**Protein composition of mucus from the pig jejunum, proximal colon and distal colon**

Mucus was gently scraped with a spatula from the jejunum, proximal colon and distal colon of commercially slaughtered Landrace pigs, which had been fasted before slaughter. Proteins were digested and the segments were compared within a single isobaric-tag set. Scraped mucus carries shed epithelial cells and their membranes along with secreted gel-forming proteins, so cellular proteins of the underlying lining also appear.

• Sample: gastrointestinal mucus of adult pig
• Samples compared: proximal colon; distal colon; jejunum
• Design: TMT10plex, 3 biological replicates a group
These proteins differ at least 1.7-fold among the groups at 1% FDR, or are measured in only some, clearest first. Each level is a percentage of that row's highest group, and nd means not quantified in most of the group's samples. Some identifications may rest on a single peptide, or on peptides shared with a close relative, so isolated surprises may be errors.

Symbol	Description	proximal colon	distal colon	jejunum
LOC100739218	Uncharacterized protein	25	19	100
SLC2A2	Solute carrier family 2, facilitated glucose transporter member 2	18	28	100
KRT8	Keratin, type II cytoskeletal 8 isoform 2	26	27	100
OAT	Uncharacterized protein	23	26	100
B3GNT3	Hexosyltransferase	66	100	21
PGLYRP1	Peptidoglycan-recognition protein	95	100	25
SLC16A1	Solute carrier family 16 member 1	100	67	36
B4GALT4	Beta-1,4-galactosyltransferase 4	73	100	34
SLC5A1	Sodium/glucose cotransporter 1	26	27	100
B3GNT7	Hexosyltransferase	38	100	29
BTNL2	Butyrophilin like 2	35	33	100
CA13	Carbonic anhydrase 13	29	38	100
CES3	Carboxylic ester hydrolase	29	36	100
DCTN6	Dynactin subunit 6	31	38	100
KHK	Ketohexokinase	nd	27	100
S100A2	Protein S100	45	100	32
GLOD5	Glyoxalase domain containing 5	34	38	100
OTC	Ornithine carbamoyltransferase, mitochondrial	37	39	100
FAM107A	Uncharacterized protein	65	100	37
TSPAN1	Tetraspanin	86	100	38
LOC100513844	Glyco_tran_10_N domain-containing protein	86	100	36
AQP1	Aquaporin-1	34	34	100
FTL	Ferritin light chain	100	70	40
TRIM31	Uncharacterized protein	36	42	100
C11orf58	Chromosome 11 open reading frame 58	68	32	100
PTMA	Prothymosin alpha	91	100	37
ST6GALNAC6	Uncharacterized protein	69	100	36
LPIN2	Lipin 2	100	89	38
GBA3	Glucosylceramidase beta 3 (gene/pseudogene)	37	41	100
MTTP	Microsomal triglyceride transfer protein large subunit	38	41	100
CEACAM21	Carcinoembryonic antigen-related cell adhesion molecule 21	90	100	45
ARSB	Arylsulfatase B	80	100	43
ALDOB	Fructose-bisphosphate aldolase	38	36	100
LOC100625897	Lactase/phlorizin hydrolase	40	40	100
CPS1	Carbamoyl-phosphate synthase 1	42	47	100
S100A6	Protein S100	66	100	47
CAPN2	Calpain-2 catalytic subunit	73	100	43
BSG	Uncharacterized protein	100	91	47
DUOXA2	Uncharacterized protein	100	72	47
SERPINB5	Serpin B5	78	100	40
LGALS2	Galectin	44	50	100
S100A1	Protein S100	62	100	42
EPB41L3	Erythrocyte membrane protein band 4.1 like 3	40	47	100
VSNL1	Visinin like 1	75	100	47
MUC1	Uncharacterized protein	74	100	41
CEACAM18	Carcinoembryonic antigen-related cell adhesion molecule 18	44	41	100
AZU1	Azurocidin	100	77	45
PDZK1	PDZ domain containing 1	50	44	100
SMPDL3A	Acid sphingomyelinase-like phosphodiesterase	80	100	46
HSD11B2	Hydroxysteroid 11-beta dehydrogenase 2	61	100	47
FILIP1L	Filamin A interacting protein 1 like	41	60	100
MGAM	Maltase-glucoamylase	47	46	100
ANXA13	Annexin	44	49	100
SERPINH1	SERPIN domain-containing protein	100	66	53
GNPNAT1	Glucosamine 6-phosphate N-acetyltransferase	72	100	49
DHRS1	Dehydrogenase/reductase 1	51	45	100
TPPP3	Tubulin polymerization promoting protein family member 3	68	100	49
S100A14	Protein S100-A14 isoform X1	65	100	50
SI	Sucrase-isomaltase, intestinal	49	48	100
GPX2	Glutathione peroxidase	91	100	46
S100A12	Protein S100-A12	100	80	44
ATP1B3	Sodium/potassium-transporting ATPase subunit beta	86	100	49
A0A287ACN1	B30.2/SPRY domain-containing protein	47	51	100
TMEM87B	Transmembrane protein 87B	100	98	45
CASD1	CAS1 domain containing 1	76	100	46
UNC5CL	UNC5C-like protein	56	46	100
ACE2	Angiotensin-converting enzyme	45	50	100
TCN1	Transcobalamin-1	49	51	100
ATP6V0C	Uncharacterized protein	100	93	52
HKDC1	Hexokinase domain containing 1	47	50	100
FABP4	Fatty acid-binding protein, adipocyte	83	100	49
LOC396790	Olfactory receptor	83	100	49
ANXA1	Annexin	100	97	53
PPFIBP2	PPFIA binding protein 2	76	100	56
S100A8	Protein S100	100	95	49
HSD17B11	Hydroxysteroid 17-beta dehydrogenase 11	56	47	100
GCNT3	Beta-1,3-galactosyl-O-glycosyl-glycoprotein beta-1,6-N-acetylglucosaminyltransferase 3	100	86	50
LPCAT3	Lysophosphatidylcholine acyltransferase 3	62	47	100
CD63	CD63 molecule	100	83	48
ENPEP	Glutamyl aminopeptidase	53	54	100
ANXA5	Annexin	84	100	52
GZMA	Granzyme A	55	52	100
INF2	Uncharacterized protein	100	79	54
AGR2	Anterior gradient 2, protein disulphide isomerase family member	64	100	50
PRRC2C	Proline rich coiled-coil 2C	82	49	100
GZMH	Peptidase S1 domain-containing protein	53	51	100
CA3	Carbonic anhydrase 3	86	100	54
BPI	Bactericidal permeability increasing protein	100	72	49
ATP13A5	Cation-transporting ATPase	100	96	51
CASP3	Caspase-3	51	60	100
GOLM1	Golgi membrane protein 1	72	100	52
ZNF598	Zinc finger protein 598	92	100	53
NPC1L1	NPC1 like intracellular cholesterol transporter 1	53	55	100
LOC102158214	Butyrophilin subfamily 1 member A1 isoform X1	56	53	100
GLUL	Glutamine synthetase	79	100	55
BCL2L15	AP complex subunit beta	52	57	100
TYW5	tRNA wybutosine-synthesizing protein 5	100	70	53
LOC100157017	Uncharacterized protein	51	57	100
SERHL2	Serine hydrolase like 2	51	73	100
ABAT	4-aminobutyrate aminotransferase, mitochondrial	54	59	100
SLC7A9	Solute carrier family 7 member 9	53	51	100
DUOX2	Dual oxidase 2	100	83	57
EPB41L2	Erythrocyte membrane protein band 4.1 like 2	100	89	54
SCIN	Adseverin	54	58	100
TNS3	Tensin 3	100	72	51
MARCKS	Myristoylated alanine rich protein kinase C substrate	79	100	53
CFD	Complement factor D	80	100	57
VIL1	Villin-1	53	57	100
CTSZ	Cathepsin Z	94	100	52
SLC28A1	Sodium/nucleoside cotransporter 1	55	59	100
MME	Neprilysin	54	52	100
LOC100153139	HLA class II histocompatibility antigen, DRB1-4 beta chain isoform X2	100	53	56
SFXN5	Sideroflexin 5	74	100	55
CAMSAP3	Calmodulin regulated spectrin associated protein family member 3	94	57	100
LOC100512174	Novel protein similar to butyrophilin family proteins	59	55	100
MAOB	Amine oxidase	56	55	100
CES1	Uncharacterized protein	51	60	100
ANPEP	Aminopeptidase	54	57	100
GM2A	GM2 ganglioside activator	100	88	58
MEP1B	Meprin A subunit beta	58	53	100
PYY	Peptide YY	59	100	55
SLC13A2	Uncharacterized protein	56	55	100
GPNMB	Glycoprotein nmb	100	68	56
PLB1	Phospholipase B1	58	56	100
GALNT12	Polypeptide N-acetylgalactosaminyltransferase	100	90	53
TGM2	Transglutaminase 2	100	55	55
FTH1	Ferritin	100	72	55
CTSD	Cathepsin D	100	57	56
MAP3K11	Mitogen-activated protein kinase kinase kinase	100	89	54
S100A9	Uncharacterized protein	100	83	55
RETN	Resistin	100	83	55
MYO1A	Myosin IA	59	57	100
CYGB	GLOBIN domain-containing protein	94	100	55
TDP2	Tyrosyl-DNA phosphodiesterase 2	59	57	100

Proteins of absorptive enterocytes peak in jejunal mucus: the sugar transporters SLC5A1 and SLC2A2, sucrase-isomaltase, ketohexokinase and the lipoprotein-assembly protein MTTP. Colonic mucus is marked instead by glycosyltransferases that build mucin-type glycans (B3GNT3, B3GNT7, B4GALT4, ST6GALNAC6), and the monocarboxylate transporter SLC16A1, which takes up bacterial butyrate, is highest in the proximal colon. Isobaric tagging compresses ratios, so real differences between segments are likely larger than they appear.